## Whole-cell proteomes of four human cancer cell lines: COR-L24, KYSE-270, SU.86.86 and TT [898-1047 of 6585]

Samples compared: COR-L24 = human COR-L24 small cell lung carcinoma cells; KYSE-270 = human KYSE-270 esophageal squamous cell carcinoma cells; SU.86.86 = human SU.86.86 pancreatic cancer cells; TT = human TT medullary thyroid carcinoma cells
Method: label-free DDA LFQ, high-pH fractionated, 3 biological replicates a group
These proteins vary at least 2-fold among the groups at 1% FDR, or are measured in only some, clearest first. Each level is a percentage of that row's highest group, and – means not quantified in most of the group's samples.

NHL repeat-containing protein 2 (NHLRC2) [Q8NBF2]: COR-L24 = 100, KYSE-270 = 11, SU.86.86 = 9, TT = 69; Holliday junction recognition protein (HJURP) [Q8NCD3]: COR-L24 = 60, KYSE-270 = 2, SU.86.86 = 100, TT = 3; Signal peptidase complex catalytic subunit SEC11C (SEC11C) [Q9BY50]: COR-L24 = 9, KYSE-270 = 6, SU.86.86 = 7, TT = 100; Protein argonaute-1 (AGO1) [Q9UL18]: COR-L24 = 100, KYSE-270 = 11, SU.86.86 = 7, TT = 56; Mitochondrial coenzyme A transporter SLC25A42 (SLC25A42) [Q86VD7]: COR-L24 = –, KYSE-270 = –, SU.86.86 = 1, TT = 100; Receptor expression-enhancing protein 3 (REEP3) [Q6NUK4]: COR-L24 = 5, KYSE-270 = 29, SU.86.86 = 100, TT = 24; Putative ATP-dependent DNA helicase DDX12 (DDX12P) [Q92771]: COR-L24 = 5, KYSE-270 = 51, SU.86.86 = 100, TT = –; Serine/threonine-protein kinase Nek9 (NEK9) [Q8TD19]: COR-L24 = 100, KYSE-270 = 30, SU.86.86 = 11, TT = 29; Neuronal migration protein doublecortin (DCX) [O43602]: COR-L24 = 2, KYSE-270 = –, SU.86.86 = –, TT = 100; Frizzled-1 (FZD1) [Q9UP38]: COR-L24 = 100, KYSE-270 = 6, SU.86.86 = –, TT = 4.
OCIA domain-containing protein 2 (OCIAD2) [Q56VL3]: COR-L24 = 8, KYSE-270 = 19, SU.86.86 = 100, TT = 32; Diacylglycerol kinase zeta (DGKZ) [Q13574]: COR-L24 = 100, KYSE-270 = 14, SU.86.86 = 3, TT = 15; Phosphatidylinositol-3,5-bisphosphate 3-phosphatase MTMR4 (MTMR4) [Q9NYA4]: COR-L24 = 100, KYSE-270 = –, SU.86.86 = –, TT = 2; Type 2 phosphatidylinositol 4,5-bisphosphate 4-phosphatase (PIP4P2) [Q8N4L2]: COR-L24 = 29, KYSE-270 = 3, SU.86.86 = 88, TT = 100; Centrosomal protein of 170 kDa (CEP170) [Q5SW79]: COR-L24 = 69, KYSE-270 = 12, SU.86.86 = 51, TT = 100; Nuclear receptor 2C2-associated protein (NR2C2AP) [Q86WQ0]: COR-L24 = 100, KYSE-270 = 12, SU.86.86 = 5, TT = 57; GrpE protein homolog 1, mitochondrial (GRPEL1) [Q9HAV7]: COR-L24 = 11, KYSE-270 = 78, SU.86.86 = 100, TT = 31; Protein wntless homolog (WLS) [Q5T9L3]: COR-L24 = 9, KYSE-270 = 79, SU.86.86 = 100, TT = 23; Carnitine O-palmitoyltransferase 1, liver isoform (CPT1A) [P50416]: COR-L24 = 12, KYSE-270 = 100, SU.86.86 = 55, TT = 95; BH3-interacting domain death agonist (BID) [P55957]: COR-L24 = 13, KYSE-270 = 4, SU.86.86 = 100, TT = 9.
Estradiol 17-beta-dehydrogenase 11 (HSD17B11) [Q8NBQ5]: COR-L24 = 25, KYSE-270 = 12, SU.86.86 = 57, TT = 100; 1-acyl-sn-glycerol-3-phosphate acyltransferase delta (AGPAT4) [Q9NRZ5]: COR-L24 = 6, KYSE-270 = 4, SU.86.86 = –, TT = 100; C1GALT1-specific chaperone 1 (C1GALT1C1) [Q96EU7]: COR-L24 = 29, KYSE-270 = 6, SU.86.86 = 25, TT = 100; Copper transport protein ATOX1 (ATOX1) [O00244]: COR-L24 = 100, KYSE-270 = 6, SU.86.86 = 16, TT = 33; Hepatocyte growth factor receptor (MET) [P08581]: COR-L24 = 3, KYSE-270 = 51, SU.86.86 = 100, TT = 4; Calcineurin B homologous protein 1 (CHP1) [Q99653]: COR-L24 = 10, KYSE-270 = 33, SU.86.86 = 100, TT = 13; Transcription factor SOX-15 (SOX15) [O60248]: COR-L24 = 4, KYSE-270 = 100, SU.86.86 = 14, TT = –; Intermembrane lipid transfer protein VPS13C (VPS13C) [Q709C8]: COR-L24 = 100, KYSE-270 = 13, SU.86.86 = 11, TT = 63; D-dopachrome decarboxylase (DDT/DDTL) [P30046]: COR-L24 = 100, KYSE-270 = 41, SU.86.86 = 12, TT = 48; Serine incorporator 1 (SERINC1) [Q9NRX5]: COR-L24 = 100, KYSE-270 = 4, SU.86.86 = 8, TT = 9.
Serine/threonine-protein kinase B-raf (BRAF) [P15056]: COR-L24 = 100, KYSE-270 = –, SU.86.86 = 3, TT = 40; Succinate-semialdehyde dehydrogenase, mitochondrial (ALDH5A1) [P51649]: COR-L24 = 42, KYSE-270 = 60, SU.86.86 = 9, TT = 100; Solute carrier family 2, facilitated glucose transporter member 1 (SLC2A1) [P11166]: COR-L24 = 51, KYSE-270 = 48, SU.86.86 = 100, TT = 4; Receptor expression-enhancing protein 2 (REEP2) [Q9BRK0]: COR-L24 = 32, KYSE-270 = 1, SU.86.86 = –, TT = 100; SLIT and NTRK-like protein 4 (SLITRK4) [Q8IW52]: COR-L24 = 100, KYSE-270 = –, SU.86.86 = –, TT = 4; E3 ubiquitin-protein ligase TRIM65 (TRIM65) [Q6PJ69]: COR-L24 = 44, KYSE-270 = 100, SU.86.86 = 14, TT = 6; Peroxisomal membrane protein PEX14 (PEX14) [O75381]: COR-L24 = 13, KYSE-270 = 100, SU.86.86 = 87, TT = 79; Targeting protein for Xklp2 (TPX2) [Q9ULW0]: COR-L24 = 63, KYSE-270 = 76, SU.86.86 = 100, TT = 14; Glutathione S-transferase LANCL1 (LANCL1) [O43813]: COR-L24 = 100, KYSE-270 = 21, SU.86.86 = 9, TT = 65; Protocadherin beta-8 (PCDHB8) [Q9UN66]: COR-L24 = 63, KYSE-270 = 4, SU.86.86 = –, TT = 100.
Amyloid beta precursor like protein 2 (APLP2) [Q06481]: COR-L24 = 100, KYSE-270 = 11, SU.86.86 = 40, TT = 16; Echinoderm microtubule-associated protein-like 2 (EML2) [O95834]: COR-L24 = 32, KYSE-270 = 16, SU.86.86 = 11, TT = 100; Synaptosomal-associated protein 23 (SNAP23) [O00161]: COR-L24 = 11, KYSE-270 = 84, SU.86.86 = 100, TT = 30; MAX gene-associated protein (MGA) [Q8IWI9]: COR-L24 = 26, KYSE-270 = 100, SU.86.86 = 69, TT = 11; Phospholipid transfer protein (PLTP) [P55058]: COR-L24 = 4, KYSE-270 = 100, SU.86.86 = 18, TT = 83; Ras-related protein R-Ras2 (RRAS2) [P62070]: COR-L24 = 12, KYSE-270 = 85, SU.86.86 = 100, TT = 14; Alpha/beta hydrolase domain-containing protein 17B (ABHD17B) [Q5VST6]: COR-L24 = 100, KYSE-270 = 85, SU.86.86 = 6, TT = 14; Protein FAM83D (FAM83D) [Q9H4H8]: COR-L24 = 57, KYSE-270 = 100, SU.86.86 = 78, TT = 6; Tetratricopeptide repeat protein 39C (TTC39C) [Q8N584]: COR-L24 = 100, KYSE-270 = 5, SU.86.86 = –, TT = 79; Tight junction protein 1 (TJP1) [Q07157]: COR-L24 = 12, KYSE-270 = 14, SU.86.86 = 100, TT = 13.
Polypeptide N-acetylgalactosaminyltransferase 16 (GALNT16) [Q8N428]: COR-L24 = 100, KYSE-270 = 29, SU.86.86 = 3, TT = 42; Protein TMED8 (TMED8) [Q6PL24]: COR-L24 = 100, KYSE-270 = 20, SU.86.86 = 6, TT = 71; Dihydropyrimidinase-related protein 4 (DPYSL4) [O14531]: COR-L24 = 100, KYSE-270 = 18, SU.86.86 = –, TT = 10; Laminin subunit beta-1 (LAMB1) [P07942]: COR-L24 = 16, KYSE-270 = 100, SU.86.86 = 71, TT = 3; Protein LRATD2 (LRATD2) [Q96KN1]: COR-L24 = 21, KYSE-270 = 8, SU.86.86 = 36, TT = 100; Cyclic AMP-dependent transcription factor ATF-7 (ATF7) [P17544]: COR-L24 = 10, KYSE-270 = 100, SU.86.86 = 23, TT = 4; Tyrosine-protein phosphatase non-receptor type 13 (PTPN13) [Q12923]: COR-L24 = 3, KYSE-270 = 41, SU.86.86 = –, TT = 100; Tetratricopeptide repeat protein 4 (TTC4) [O95801]: COR-L24 = 21, KYSE-270 = 100, SU.86.86 = 13, TT = 5; Telomerase-binding protein EST1A (SMG6) [Q86US8]: COR-L24 = 100, KYSE-270 = 62, SU.86.86 = 4, TT = 16; Essential MCU regulator, mitochondrial (SMDT1) [Q9H4I9]: COR-L24 = 5, KYSE-270 = 39, SU.86.86 = 34, TT = 100.
Neuroguidin (NGDN) [Q8NEJ9]: COR-L24 = 13, KYSE-270 = 100, SU.86.86 = 60, TT = 25; Pleckstrin homology domain-containing family A member 1 (PLEKHA1) [Q9HB21]: COR-L24 = 100, KYSE-270 = 17, SU.86.86 = 5, TT = 62; Serine/threonine-protein phosphatase 4 regulatory subunit 3B (PPP4R3B) [Q5MIZ7]: COR-L24 = 8, KYSE-270 = 4, SU.86.86 = 100, TT = 3; E3 ubiquitin-protein ligase HECW2 (HECW2) [Q9P2P5]: COR-L24 = 100, KYSE-270 = –, SU.86.86 = –, TT = 5; Neurexin-3 (NRXN3) [Q9Y4C0]: COR-L24 = 100, KYSE-270 = 4, SU.86.86 = –, TT = 28; Rho guanine nucleotide exchange factor 10 (ARHGEF10) [O15013]: COR-L24 = 100, KYSE-270 = 71, SU.86.86 = 3, TT = 4; Solute carrier family 7 member 14 (SLC7A14) [Q8TBB6]: COR-L24 = 100, KYSE-270 = –, SU.86.86 = –, TT = 4; Centrosomal protein of 192 kDa (CEP192) [Q8TEP8]: COR-L24 = 100, KYSE-270 = 5, SU.86.86 = 15, TT = 16; Vacuolar protein sorting-associated protein 37C (VPS37C) [A5D8V6]: COR-L24 = 65, KYSE-270 = 4, SU.86.86 = –, TT = 100; NEDD4 family-interacting protein 2 (NDFIP2) [Q9NV92]: COR-L24 = 100, KYSE-270 = 17, SU.86.86 = 56, TT = 6.
Microsomal glutathione S-transferase 1 (MGST1) [P10620]: COR-L24 = 8, KYSE-270 = 26, SU.86.86 = 100, TT = –; CD302 antigen (CD302) [Q8IX05]: COR-L24 = –, KYSE-270 = 10, SU.86.86 = 4, TT = 100; Calmodulin-regulated spectrin-associated protein 2 (CAMSAP2) [Q08AD1]: COR-L24 = 7, KYSE-270 = 4, SU.86.86 = 3, TT = 100; Polypeptide N-acetylgalactosaminyltransferase 3 (GALNT3) [Q14435]: COR-L24 = 9, KYSE-270 = 13, SU.86.86 = 100, TT = –; Transforming acidic coiled-coil-containing protein 2 (TACC2) [O95359]: COR-L24 = 100, KYSE-270 = 16, SU.86.86 = 7, TT = 96; Nectin-1 (NECTIN1) [Q15223]: COR-L24 = 100, KYSE-270 = 23, SU.86.86 = 10, TT = 25; Peroxisomal membrane protein PEX13 (PEX13) [Q92968]: COR-L24 = 8, KYSE-270 = 8, SU.86.86 = 100, TT = 11; Signal transducer and activator of transcription 2 (STAT2) [P52630]: COR-L24 = 77, KYSE-270 = 27, SU.86.86 = 10, TT = 100; Tripartite motif-containing protein 2 (TRIM2) [Q9C040]: COR-L24 = 12, KYSE-270 = 8, SU.86.86 = 6, TT = 100; Retinoid-inducible serine carboxypeptidase (SCPEP1) [Q9HB40]: COR-L24 = 9, KYSE-270 = 36, SU.86.86 = 11, TT = 100.
Exocyst complex component 6 (EXOC6) [Q8TAG9]: COR-L24 = 29, KYSE-270 = 9, SU.86.86 = 9, TT = 100; Thrombospondin-4 (THBS4) [P35443]: COR-L24 = 100, KYSE-270 = 5, SU.86.86 = –, TT = –; Mitogen-activated protein kinase kinase kinase kinase 3 (MAP4K3) [Q8IVH8]: COR-L24 = 67, KYSE-270 = 8, SU.86.86 = 100, TT = 81; Acyl-CoA:lysophosphatidylglycerol acyltransferase 1 (LPGAT1) [Q92604]: COR-L24 = 100, KYSE-270 = 7, SU.86.86 = 21, TT = 47; Ectopic P granules protein 5 homolog (EPG5) [Q9HCE0]: COR-L24 = 100, KYSE-270 = –, SU.86.86 = –, TT = 5; N-alpha-acetyltransferase 16, NatA auxiliary subunit (NAA16) [Q6N069]: COR-L24 = 100, KYSE-270 = 23, SU.86.86 = 4, TT = 79; Receptor-type tyrosine-protein phosphatase alpha (PTPRA) [P18433]: COR-L24 = 100, KYSE-270 = 22, SU.86.86 = 11, TT = 17; Tubulin beta-4B chain (TUBB4B) [P68371]: COR-L24 = 100, KYSE-270 = 20, SU.86.86 = 12, TT = 49; WD repeat and HMG-box DNA-binding protein 1 (WDHD1) [O75717]: COR-L24 = 35, KYSE-270 = 100, SU.86.86 = 60, TT = 14; Sal-like protein 2 (SALL2) [Q9Y467]: COR-L24 = 100, KYSE-270 = 41, SU.86.86 = 2, TT = 61.
Lysine-specific demethylase 5B (KDM5B) [Q9UGL1]: COR-L24 = 36, KYSE-270 = 100, SU.86.86 = 9, TT = 5; Cofilin-2 (CFL2) [Q9Y281]: COR-L24 = 100, KYSE-270 = 7, SU.86.86 = 31, TT = 30; Protein phosphatase 1 regulatory subunit 14B (PPP1R14B) [Q96C90]: COR-L24 = 55, KYSE-270 = 9, SU.86.86 = 46, TT = 100; Mitochondrial carnitine/acylcarnitine carrier protein (SLC25A20) [O43772]: COR-L24 = 8, KYSE-270 = 36, SU.86.86 = 35, TT = 100; Glutathione hydrolase 7 (GGT7) [Q9UJ14]: COR-L24 = 57, KYSE-270 = 44, SU.86.86 = 10, TT = 100; Protein zwilch homolog (ZWILCH) [Q9H900]: COR-L24 = 100, KYSE-270 = 17, SU.86.86 = 5, TT = 6; MAP7 domain-containing protein 3 (MAP7D3) [Q8IWC1]: COR-L24 = 4, KYSE-270 = 100, SU.86.86 = 8, TT = –; Small subunit processome component 20 homolog (UTP20) [O75691]: COR-L24 = 20, KYSE-270 = 100, SU.86.86 = 68, TT = 16; Protein CMSS1 (CMSS1) [Q9BQ75]: COR-L24 = 27, KYSE-270 = 100, SU.86.86 = 82, TT = 9; Metalloreductase STEAP2 (STEAP2) [Q8NFT2]: COR-L24 = 6, KYSE-270 = 3, SU.86.86 = 100, TT = –.
Myb-binding protein 1A (MYBBP1A) [Q9BQG0]: COR-L24 = 18, KYSE-270 = 100, SU.86.86 = 67, TT = 15; Inositol 1,4,5-trisphosphate-gated calcium channel ITPR3 (ITPR3) [Q14573]: COR-L24 = 15, KYSE-270 = 24, SU.86.86 = 99, TT = 100; Ras-related protein Rab-13 (RAB13) [P51153]: COR-L24 = 12, KYSE-270 = 100, SU.86.86 = 98, TT = 92; Solute carrier family 25 member 32 (SLC25A32) [Q9H2D1]: COR-L24 = 12, KYSE-270 = 79, SU.86.86 = 100, TT = 31; Spectrin beta chain, non-erythrocytic 4 (SPTBN4) [Q9H254]: COR-L24 = 100, KYSE-270 = 6, SU.86.86 = 4, TT = 13; Beta-glucuronidase (GUSB) [P08236]: COR-L24 = 46, KYSE-270 = 21, SU.86.86 = 9, TT = 100; Cadherin-7 (CDH7) [Q9ULB5]: COR-L24 = 100, KYSE-270 = –, SU.86.86 = –, TT = 6; Serine/threonine-protein kinase ULK3 (ULK3) [Q6PHR2]: COR-L24 = 100, KYSE-270 = 3, SU.86.86 = 21, TT = 91; Inactive ubiquitin thioesterase OTULINL (OTULINL) [Q9NUU6]: COR-L24 = 100, KYSE-270 = –, SU.86.86 = 22, TT = 3; Triacylglycerol hydrolase DDHD2 (DDHD2) [O94830]: COR-L24 = 100, KYSE-270 = 4, SU.86.86 = 2, TT = 2.
Neurofascin (NFASC) [O94856]: COR-L24 = 47, KYSE-270 = 11, SU.86.86 = –, TT = 100; Zyxin (ZYX) [Q15942]: COR-L24 = –, KYSE-270 = 46, SU.86.86 = 100, TT = 4; SUMO-activating enzyme subunit 2 (UBA2) [Q9UBT2]: COR-L24 = 100, KYSE-270 = 13, SU.86.86 = 64, TT = 53; SH2 domain-containing protein 4A (SH2D4A) [Q9H788]: COR-L24 = 5, KYSE-270 = 100, SU.86.86 = 53, TT = 37; Heat shock protein beta-1 (HSPB1) [P04792]: COR-L24 = 100, KYSE-270 = 45, SU.86.86 = 13, TT = 65; Translocating chain-associated membrane protein 1 (TRAM1) [Q15629]: COR-L24 = 8, KYSE-270 = 87, SU.86.86 = 100, TT = 60; E3 ubiquitin-protein ligase AMFR (AMFR) [Q9UKV5]: COR-L24 = 12, KYSE-270 = 35, SU.86.86 = 100, TT = 22; BolA-like protein 2 (BOLA2) [Q9H3K6]: COR-L24 = 25, KYSE-270 = 10, SU.86.86 = 25, TT = 100; ATP-dependent 6-phosphofructokinase, liver type (PFKL) [P17858]: COR-L24 = 100, KYSE-270 = 28, SU.86.86 = 13, TT = 46; PIN2/TERF1-interacting telomerase inhibitor 1 (PINX1) [Q96BK5]: COR-L24 = 11, KYSE-270 = 100, SU.86.86 = 45, TT = 5.
Regulator of microtubule dynamics protein 2 (RMDN2) [Q96LZ7]: COR-L24 = 7, KYSE-270 = 90, SU.86.86 = 100, TT = 6; Asparagine--tRNA ligase, cytoplasmic (NARS1) [O43776]: COR-L24 = 100, KYSE-270 = 27, SU.86.86 = 16, TT = 67; Nucleolar RNA helicase 2 (DDX21) [Q9NR30]: COR-L24 = 17, KYSE-270 = 100, SU.86.86 = 76, TT = 24; Ras-related protein Rab-43 (RAB43) [Q86YS6]: COR-L24 = 3, KYSE-270 = 60, SU.86.86 = 100, TT = 23; Cytosolic iron-sulfur assembly component 3 (CIAO3) [Q9H6Q4]: COR-L24 = 3, KYSE-270 = –, SU.86.86 = –, TT = 100; cAMP-dependent protein kinase type I-beta regulatory subunit (PRKAR1B) [P31321]: COR-L24 = 100, KYSE-270 = 13, SU.86.86 = 55, TT = 7; DNA replication complex GINS protein PSF2 (GINS2) [Q9Y248]: COR-L24 = 17, KYSE-270 = 100, SU.86.86 = 25, TT = 5; Distal membrane-arm assembly complex protein 1 (DMAC1) [Q96GE9]: COR-L24 = 7, KYSE-270 = 54, SU.86.86 = 54, TT = 100; GDP-mannose 4,6 dehydratase (GMDS) [O60547]: COR-L24 = 68, KYSE-270 = 29, SU.86.86 = 11, TT = 100; Low-density lipoprotein receptor-related protein 11 (LRP11) [Q86VZ4]: COR-L24 = 100, KYSE-270 = 6, SU.86.86 = 13, TT = 72.
Transducin beta-like protein 2 (TBL2) [Q9Y4P3]: COR-L24 = 16, KYSE-270 = 22, SU.86.86 = 100, TT = 45; Keratinocyte-associated protein 3 (KRTCAP3) [Q53RY4]: COR-L24 = 100, KYSE-270 = 88, SU.86.86 = 94, TT = 7; Serine/threonine-protein kinase MRCK alpha (CDC42BPA) [Q5VT25]: COR-L24 = 24, KYSE-270 = 8, SU.86.86 = 17, TT = 100; Lysosomal acid phosphatase (ACP2) [P11117]: COR-L24 = 38, KYSE-270 = 12, SU.86.86 = 53, TT = 100; Zinc finger CCHC-type and RNA-binding motif-containing protein 1 (ZCRB1) [Q8TBF4]: COR-L24 = 64, KYSE-270 = 100, SU.86.86 = 20, TT = 5; Probable ATP-dependent RNA helicase DHX40 (DHX40) [Q8IX18]: COR-L24 = 37, KYSE-270 = 100, SU.86.86 = 36, TT = 4; Methylthioribose-1-phosphate isomerase (MRI1) [Q9BV20]: COR-L24 = 100, KYSE-270 = 46, SU.86.86 = 8, TT = 57; Tyrosine-protein kinase SYK (SYK) [P43405]: COR-L24 = 7, KYSE-270 = 47, SU.86.86 = 52, TT = 100; Isovaleryl-CoA dehydrogenase, mitochondrial (IVD) [P26440]: COR-L24 = 15, KYSE-270 = 65, SU.86.86 = 93, TT = 100; Ras-related protein Rab-3A (RAB3A) [P20336]: COR-L24 = 78, KYSE-270 = 34, SU.86.86 = 10, TT = 100.
Adiponectin receptor protein 1 (ADIPOR1) [Q96A54]: COR-L24 = 100, KYSE-270 = 21, SU.86.86 = 16, TT = 3; Tyrosine-protein kinase RYK (RYK) [P34925]: COR-L24 = 100, KYSE-270 = 3, SU.86.86 = 3, TT = –; Aldo-keto reductase family 1 member B1 (AKR1B1) [P15121]: COR-L24 = 100, KYSE-270 = 11, SU.86.86 = 30, TT = 63; WD repeat-containing protein 7 (WDR7) [Q9Y4E6]: COR-L24 = 39, KYSE-270 = 6, SU.86.86 = –, TT = 100; Discoidin, CUB and LCCL domain-containing protein 2 (DCBLD2) [Q96PD2]: COR-L24 = 19, KYSE-270 = 10, SU.86.86 = 100, TT = –; Sarcolemmal membrane-associated protein (SLMAP) [Q14BN4]: COR-L24 = 7, KYSE-270 = 31, SU.86.86 = 100, TT = 49; rRNA-processing protein UTP23 homolog (UTP23) [Q9BRU9]: COR-L24 = 9, KYSE-270 = 100, SU.86.86 = 62, TT = 18; Neurofilament medium polypeptide (NEFM) [P07197]: COR-L24 = 11, KYSE-270 = 100, SU.86.86 = –, TT = 86; cAMP-dependent protein kinase catalytic subunit gamma (PRKACG) [P22612]: COR-L24 = 100, KYSE-270 = 8, SU.86.86 = 6, TT = 33; Pericentriolar material 1 protein (PCM1) [Q15154]: COR-L24 = 100, KYSE-270 = 28, SU.86.86 = 16, TT = 16.